== Protein levels in sotorasib-naive and sotorasib-resistant human MIA PaCa-2 and SW1463 cancer cells, with and without sotorasib (1 to 182 of 3645) ==

MIA PaCa-2 (pancreatic carcinoma) and SW1463 (rectal adenocarcinoma) are human cancer cell lines driven by the KRAS G12C mutation. Sotorasib is a covalent inhibitor that locks KRAS G12C in its inactive, GDP-bound state. For each line, drug-naive cells and cells that had become resistant to sotorasib were grown with DMSO vehicle or with sotorasib. Naive cells received 20 nM. Resistant cells received 1 µM for MIA PaCa-2 and 20 nM for SW1463.

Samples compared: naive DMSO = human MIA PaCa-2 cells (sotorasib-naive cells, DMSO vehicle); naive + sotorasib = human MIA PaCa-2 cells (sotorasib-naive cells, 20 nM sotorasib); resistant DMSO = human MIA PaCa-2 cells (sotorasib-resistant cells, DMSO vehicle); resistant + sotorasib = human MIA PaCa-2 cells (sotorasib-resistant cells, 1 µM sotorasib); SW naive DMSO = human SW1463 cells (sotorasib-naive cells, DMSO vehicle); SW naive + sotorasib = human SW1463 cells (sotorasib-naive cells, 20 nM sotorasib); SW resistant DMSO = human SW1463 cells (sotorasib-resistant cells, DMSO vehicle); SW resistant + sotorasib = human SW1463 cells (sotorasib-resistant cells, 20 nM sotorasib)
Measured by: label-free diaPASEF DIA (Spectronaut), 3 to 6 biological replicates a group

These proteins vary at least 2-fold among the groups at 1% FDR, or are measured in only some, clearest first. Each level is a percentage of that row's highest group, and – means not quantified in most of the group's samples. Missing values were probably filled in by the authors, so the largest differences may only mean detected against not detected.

symbol	accession	protein	naive DMSO	naive + sotorasib	resistant DMSO	resistant + sotorasib	SW naive DMSO	SW naive + sotorasib	SW resistant DMSO	SW resistant + sotorasib
VIM	P08670	Vimentin	100	71	82	99	<1	<1	<1	<1
MAL2	Q969L2	Protein MAL2	<1	<1	<1	<1	54	100	92	87
LGALS4	P56470	Galectin-4	2	2	2	2	100	99	79	82
S100A4	P26447	Protein S100-A4	59	100	70	87	1	1	1	1
CAVIN1	Q6NZI2	Caveolae-associated protein 1	74	63	98	100	2	3	2	3
ANXA3	P12429	Annexin A3	3	3	3	4	38	33	95	100
AKR1C3	P42330	Aldo-keto reductase family 1 member C3	3	3	3	3	100	96	57	59
ITGA2	P17301	Integrin alpha-2	3	3	2	3	54	100	59	62
CDH1	P12830	Cadherin-1	1	2	1	2	21	100	29	32
TMEM30B	Q3MIR4	Cell cycle control protein 50B	2	1	2	2	40	100	32	40
NAPRT	Q6XQN6	Nicotinate phosphoribosyltransferase	4	3	4	3	54	100	66	78
LGALS3BP	Q08380	Galectin-3-binding protein	1	2	1	2	26	100	27	29
ANXA1	P04083	Annexin A1	63	80	53	100	2	2	3	3
DPEP1	P16444	Dipeptidase 1	4	5	4	5	84	100	66	84
MTTP	P55157	Microsomal triglyceride transfer protein large subunit	4	4	4	4	100	73	64	76
MAOA	P21397	Amine oxidase [flavin-containing] A	5	4	5	5	78	100	44	73
ACSL5	Q9ULC5	Long-chain-fatty-acid--CoA ligase 5	4	4	4	4	52	65	79	100
LDHB	P07195	L-lactate dehydrogenase B chain	3	4	3	4	75	100	59	61
AGR2	O95994	Anterior gradient protein 2 homolog	2	2	2	2	76	100	71	64
RAB25	P57735	Ras-related protein Rab-25	3	3	4	4	68	100	69	70
RAB32	Q13637	Ras-related protein Rab-32	38	39	42	100	3	3	3	3
IGF2BP3	O00425	Insulin-like growth factor 2 mRNA-binding protein 3	63	100	64	93	6	5	6	7
CTNNB1	P35222	Catenin beta-1	5	6	6	7	87	82	100	92
VIL1	P09327	Villin-1	5	4	5	5	90	100	69	82
RAB27B	O00194	Ras-related protein Rab-27B	56	52	42	100	3	3	3	3
ANXA13	P27216	Annexin A13	7	6	8	6	92	88	85	100
ALDH2	P05091	Aldehyde dehydrogenase, mitochondrial	3	3	3	3	51	100	42	62
CPNE1	Q99829	Copine-1	5	4	5	5	86	100	73	80
CA13	Q8N1Q1	Carbonic anhydrase 13	4	3	4	3	62	43	97	100
DDC	P20711	Aromatic-L-amino-acid decarboxylase	7	6	6	6	97	100	73	91
AP1M2	Q9Y6Q5	AP-1 complex subunit mu-2	4	5	4	5	100	90	94	98
AKR7A3	O95154	Aldo-keto reductase family 7 member A3	5	5	5	5	88	66	98	100
CDH17	Q12864	Cadherin-17	3	2	3	3	28	100	28	34
PRAF2	O60831	PRA1 family protein 2	24	42	39	100	3	3	3	3
TUBA4A	P68366	Tubulin alpha-4A chain	5	4	7	4	81	100	85	82
ALCAM	Q13740	CD166 antigen	2	2	2	2	28	100	22	25
GPX8	E7ETY7	Glutathione peroxidase	71	63	92	100	5	4	5	6
HSPB1	P04792	Heat shock protein beta-1	42	67	40	100	3	4	6	7
SULT1A3/SULT1A4	P0DMM9	Sulfotransferase 1A3	5	4	5	5	100	39	69	78
SVIP	Q8NHG7	Small VCP/p97-interacting protein	2	3	2	4	66	100	59	54
CES2	O00748	Cocaine esterase	4	4	3	4	51	100	53	63
ASS1	P00966	Argininosuccinate synthase	6	7	6	7	70	56	76	100
PLS1	Q14651	Plastin-1	8	8	7	7	100	72	89	87
PSMB8	P28062	Proteasome subunit beta type-8	2	1	2	2	20	100	15	18
AGMAT	Q9BSE5	Guanidino acid hydrolase, mitochondrial	1	<1	1	1	8	100	11	10
SERPINB5	P36952	Serpin B5	6	7	5	7	90	73	100	87
MBD2	Q9UBB5	Methyl-CpG-binding domain protein 2	4	4	4	3	56	100	66	64
MYH14	Q7Z406	Myosin-14	7	7	7	7	64	70	77	100
TUBB6	Q9BUF5	Tubulin beta-6 chain	65	83	65	100	5	4	4	5
NNT	Q13423	NAD(P) transhydrogenase, mitochondrial	7	6	6	6	75	100	65	78
EPHA4	P54764	Ephrin type-A receptor 4	28	73	52	100	5	7	6	5
CEL	P19835	Bile salt-activated lipase	6	5	5	5	44	100	48	48
PALM	O75781	Paralemmin-1	13	53	37	100	3	5	4	4
HSD17B8	Q92506	(3R)-3-hydroxyacyl-CoA dehydrogenase	4	7	4	9	70	100	69	84
CEACAM5	P06731	Cell adhesion molecule CEACAM5	4	4	3	4	41	100	73	56
SH3BGRL	O75368	Adapter SH3BGRL	3	3	3	3	27	100	27	29
MT2A	P02795	Metallothionein-2	79	100	82	84	1	2	2	1
STARD10	Q9Y365	START domain-containing protein 10	6	5	5	5	87	100	69	83
KRT20	P35900	Keratin, type I cytoskeletal 20	5	5	5	5	49	73	84	100
MAP7	Q14244	Ensconsin	9	8	9	8	94	75	100	63
ADGRG1	Q9Y653	Adhesion G-protein coupled receptor G1	6	4	6	5	52	100	56	78
GPD1	P21695	Glycerol-3-phosphate dehydrogenase [NAD(+)], cytoplasmic	6	5	6	6	70	100	75	62
QPRT	Q15274	Nicotinate-nucleotide pyrophosphorylase [carboxylating]	3	5	4	6	59	100	44	57
AKR1B10	O60218	Aldo-keto reductase family 1 member B10	3	3	3	4	100	90	34	32
ADGRG6	Q86SQ4	Adhesion G-protein coupled receptor G6	71	91	89	100	8	12	6	7
NT5E	P21589	5'-nucleotidase	100	59	92	34	5	6	5	4
BCL2L15	Q5TBC7	Bcl-2-like protein 15	3	3	3	3	27	100	28	34
JUP	P14923	Junction plakoglobin	7	7	8	9	75	97	81	100
GPA33	Q99795	Cell surface A33 antigen	5	6	4	7	80	100	96	63
SERPINB1	P30740	Leukocyte elastase inhibitor	8	12	6	11	100	96	89	96
SLC12A2	P55011	Solute carrier family 12 member 2	10	9	9	9	100	100	76	88
SELENBP1	Q13228	Methanethiol oxidase	2	3	2	3	17	100	22	22
F11R	Q9Y624	Junctional adhesion molecule A	3	6	4	10	35	100	47	44
CDX1	P47902	Homeobox protein CDX-1	5	5	4	5	68	100	79	69
KHK	P50053	Ketohexokinase	2	2	2	3	27	100	21	27
TSPAN8	P19075	Tetraspanin-8	6	6	6	5	83	93	84	100
PSMB9	P28065	Proteasome subunit beta type-9	<1	1	<1	2	10	100	9	12
MISP	Q8IVT2	Mitotic interactor and substrate of PLK1	8	6	7	7	54	42	100	77
UGT8	Q16880	2-hydroxyacylsphingosine 1-beta-galactosyltransferase	4	5	4	5	89	51	98	100
TGM2	P21980	Protein-glutamine gamma-glutamyltransferase 2	100	96	83	48	4	4	4	4
ISYNA1	Q9NPH2	Inositol-3-phosphate synthase 1	32	96	40	100	5	7	5	5
TJP2	Q9UDY2	Tight junction protein 2	10	10	10	12	91	73	100	85
REEP6	Q96HR9	Receptor expression-enhancing protein 6	8	11	8	13	62	100	72	91
CRB3	Q9BUF7	Protein crumbs homolog 3	3	3	3	3	35	100	51	54
SLC39A4	Q6P5W5	Zinc transporter ZIP4	6	5	6	5	100	43	64	82
AMACR	Q9UHK6	Alpha-methylacyl-CoA racemase	2	2	2	3	13	100	10	14
STXBP2	Q15833	Syntaxin-binding protein 2	11	9	10	10	80	66	81	100
CAVIN2	O95810	Caveolae-associated protein 2	100	100	96	93	11	10	9	10
ABCB1	P08183	ATP-dependent translocase ABCB1	9	7	10	8	78	74	65	100
LGALS1	P09382	Galectin-1	57	71	42	100	3	4	3	3
GDA	Q9Y2T3	Guanine deaminase	5	5	5	5	41	100	45	48
CRYL1	Q9Y2S2	Lambda-crystallin homolog	9	14	8	15	94	100	79	80
ETHE1	O95571	Persulfide dioxygenase ETHE1, mitochondrial	5	6	6	8	47	100	50	46
CD44	P16070	CD44 antigen	100	48	81	56	7	10	6	7
UGT1A6	P19224	UDP-glucuronosyltransferase 1A6	7	7	6	7	100	71	36	61
HGSNAT	Q68CP4	Heparan-alpha-glucosaminide N-acetyltransferase	11	48	29	100	3	3	4	6
USH1C	Q9Y6N9	Harmonin	9	10	9	9	100	91	88	83
LLGL2	Q6P1M3	LLGL scribble cell polarity complex component 2	8	10	8	11	89	73	89	100
DSG2	Q14126	Desmoglein-2	6	6	6	7	40	100	59	57
HOMER3	Q9NSC5	Homer protein homolog 3	81	85	92	100	8	9	7	7
GPX2	P18283	Glutathione peroxidase 2	7	5	7	5	100	73	71	81
IKBIP	Q70UQ0	Inhibitor of nuclear factor kappa-B kinase-interacting protein	94	69	97	100	8	9	8	8
UGDH	O60701	UDP-glucose 6-dehydrogenase	7	11	6	10	100	98	70	74
EREG	O14944	Proepiregulin	87	61	100	73	2	2	2	9
SCRN2	Q96FV2	Secernin-2	4	6	4	6	29	100	33	33
GMDS	O60547	GDP-mannose 4,6 dehydratase	10	12	8	11	93	97	80	100
LACTB2	Q53H82	Endoribonuclease LACTB2	7	9	7	10	68	100	100	81
KCTD14	Q9BQ13	BTB/POZ domain-containing protein KCTD14	12	9	11	10	76	53	85	100
DUSP23	Q9BVJ7	Dual specificity protein phosphatase 23	7	8	6	8	93	74	85	100
SH3BGRL2	Q9UJC5	SH3 domain-binding glutamic acid-rich-like protein 2	1	1	1	1	10	100	15	7
CAPN5	O15484	Calpain-5	9	12	8	13	94	65	62	100
LCN2	P80188	Neutrophil gelatinase-associated lipocalin	3	3	2	4	24	100	61	74
CRAT	P43155	Carnitine O-acetyltransferase	40	66	48	100	7	9	8	9
TUBB2A	Q13885	Tubulin beta-2A chain	86	100	74	91	8	8	10	10
CLRN3	Q8NCR9	Clarin-3	8	6	8	6	100	52	78	83
OTC	P00480	Ornithine transcarbamylase, mitochondrial	6	7	7	8	100	89	53	74
ARHGEF16	Q5VV41	Rho guanine nucleotide exchange factor 16	9	9	9	10	100	61	85	89
PLOD2	O00469	Procollagen-lysine,2-oxoglutarate 5-dioxygenase 2	9	9	9	9	92	100	82	83
UAP1	Q16222	UDP-N-acetylhexosamine pyrophosphorylase	78	55	100	52	6	6	6	5
OXR1	Q8N573	Oxidation resistance protein 1	10	11	9	11	78	100	75	70
PYCARD	Q9ULZ3	Apoptosis-associated speck-like protein containing a CARD	10	8	10	12	95	100	96	83
CORO1A	P31146	Coronin-1A	10	9	8	10	100	60	72	67
TMEM231	Q9H6L2	Transmembrane protein 231	62	68	81	100	7	7	6	9
GALM	Q96C23	Galactose mutarotase	2	2	2	2	12	100	12	16
ECI2	O75521	Enoyl-CoA delta isomerase 2	86	69	81	100	7	8	7	7
SNTB2	Q13425	Beta-2-syntrophin	49	76	69	100	9	10	12	13
NAXD	Q8IW45	ATP-dependent (S)-NAD(P)H-hydrate dehydratase	10	15	11	17	78	63	81	100
CLDN2	P57739	Claudin-2	6	5	6	5	100	20	70	61
TRIM2	Q9C040	Tripartite motif-containing protein 2	13	9	13	10	100	54	85	68
QKI	Q96PU8	KH domain-containing RNA-binding protein QKI	73	76	100	86	8	8	9	9
ACSS1	Q9NUB1	Acetyl-coenzyme A synthetase 2-like, mitochondrial	8	9	8	12	100	81	83	93
ARSL	P51690	Arylsulfatase L	9	7	9	8	92	95	80	100
HABP4	Q5JVS0	Intracellular hyaluronan-binding protein 4	30	64	48	100	8	8	9	6
TMSB4X	P62328	Thymosin beta-4	66	100	89	83	4	17	9	8
FAAH	O00519	Fatty-acid amide hydrolase 1	8	10	8	10	100	66	84	96
UCHL3	P15374	Ubiquitin carboxyl-terminal hydrolase isozyme L3	5	6	4	5	38	100	32	37
SFXN3	Q9BWM7	Sideroflexin-3	10	8	9	9	70	56	75	100
LRATD2	Q96KN1	Protein LRATD2	9	8	10	10	100	54	85	98
NEU1	Q99519	Sialidase-1	8	8	7	14	34	100	59	62
CFL2	Q9Y281	Cofilin-2	78	94	44	100	8	8	7	7
POF1B	Q8WVV4	Protein POF1B	12	11	11	11	74	67	96	100
NR2F1	P10589	COUP transcription factor 1	83	70	100	62	6	8	7	8
MGST2	Q99735	Microsomal glutathione S-transferase 2	12	9	9	8	97	52	92	100
PPP1R1B	Q9UD71	Protein phosphatase 1 regulatory subunit 1B	4	3	4	4	25	100	43	23
SSNA1	O43805	Microtubule nucleation factor SSNA1	7	10	6	10	51	100	79	49
DNAJB6	O75190	DnaJ homolog subfamily B member 6	100	37	81	26	12	12	9	10
ELF1	P32519	ETS-related transcription factor Elf-1	8	8	8	8	62	100	56	59
CPVL	Q9H3G5	Probable serine carboxypeptidase CPVL	9	7	8	8	70	100	56	72
CDX2	Q99626	Homeobox protein CDX-2	7	8	7	8	28	100	29	44
CKMT1A	P12532	Creatine kinase U-type, mitochondrial	11	10	10	10	100	66	80	99
ISOC1	Q96CN7	Isochorismatase domain-containing protein 1	4	5	5	6	38	100	31	33
CDCP1	Q9H5V8	CUB domain-containing protein 1	34	11	25	7	68	73	100	89
NR2F2	P24468	COUP transcription factor 2	100	89	94	72	11	11	9	12
SI	P14410	Sucrase-isomaltase, intestinal	4	3	4	4	12	100	7	9
ITGA6	P23229	Integrin alpha-6	10	10	10	13	85	78	95	100
CRTAP	O75718	Cartilage-associated protein	83	61	83	100	8	7	9	9
SLC25A12	O75746	Electrogenic aspartate/glutamate antiporter SLC25A12, mitochondrial	75	70	73	100	7	6	7	9
SEC11C	Q9BY50	Signal peptidase complex catalytic subunit SEC11C	11	8	10	9	81	58	81	100
TMEM45B	Q96B21	Transmembrane protein 45B	6	10	6	10	100	39	85	83
FUT5	Q11128	4-galactosyl-N-acetylglucosaminide 3-alpha-L-fucosyltransferase FUT5	11	11	9	11	100	72	100	95
GCHFR	P30047	GTP cyclohydrolase 1 feedback regulatory protein	5	5	5	5	57	100	56	48
MSN	P26038	Moesin	93	93	98	100	7	9	7	7
CYP2S1	Q96SQ9	Cytochrome P450 2S1	11	9	11	11	81	48	82	100
VILL	O15195	Villin-like protein	12	10	12	11	62	48	79	100
MANSC1	Q9H8J5	MANSC domain-containing protein 1	5	6	4	7	31	100	33	32
FADS2	O95864	Acyl-CoA 6-desaturase	7	7	7	6	100	25	91	92
MACC1	Q6ZN28	Metastasis-associated in colon cancer protein 1	11	13	11	14	74	44	100	94
CNTRL	Q7Z7A1	Centriolin	81	68	81	100	7	6	6	6
COL5A2	P05997	Collagen alpha-2(V) chain	14	38	24	100	8	8	7	8
GALNT3	Q14435	Polypeptide N-acetylgalactosaminyltransferase 3	14	12	13	12	94	66	98	100
EPPK1	A0A075B730	Epiplakin 1	12	11	12	12	62	62	86	100
PLOD1	Q02809	Procollagen-lysine,2-oxoglutarate 5-dioxygenase 1	68	65	74	100	10	10	11	11
SERPINB9	P50453	Serpin B9	72	93	64	100	9	9	9	9
SPON1	Q9HCB6	Spondin-1	11	8	11	10	83	98	100	85
GPRC5A	Q8NFJ5	Retinoic acid-induced protein 3	61	63	72	100	6	6	10	8
TMT1B	Q6UX53	Thiol S-methyltransferase TMT1B	7	8	7	9	73	65	69	100
ELF3	P78545	ETS-related transcription factor Elf-3	11	11	10	12	72	74	100	96
CD82	P27701	CD82 antigen	4	4	3	7	31	100	36	46
SMIM22	K7EJ46	Small integral membrane protein 22	5	6	5	7	51	46	87	100
ENGASE	Q8NFI3	Cytosolic endo-beta-N-acetylglucosaminidase	12	16	12	14	98	100	73	77
SDHAF3	Q9NRP4	Succinate dehydrogenase assembly factor 3, mitochondrial	100	46	78	30	6	6	6	5
APOL2	Q9BQE5	Apolipoprotein L2	19	48	27	100	9	10	10	10

Most of the top-varying proteins separate the two cell lines, not the treatments. MIA PaCa-2 carries mesenchymal proteins such as vimentin, S100A4, CAVIN1 and annexin A1. SW1463 carries intestinal epithelial proteins such as E-cadherin, villin-1, galectin-4, AGR2 and MAL2, so comparisons across lines mainly reflect tissue of origin. Within MIA PaCa-2, CHK1 is lower in both sotorasib-treated groups than in their vehicle controls, in keeping with slowed proliferation under KRAS inhibition.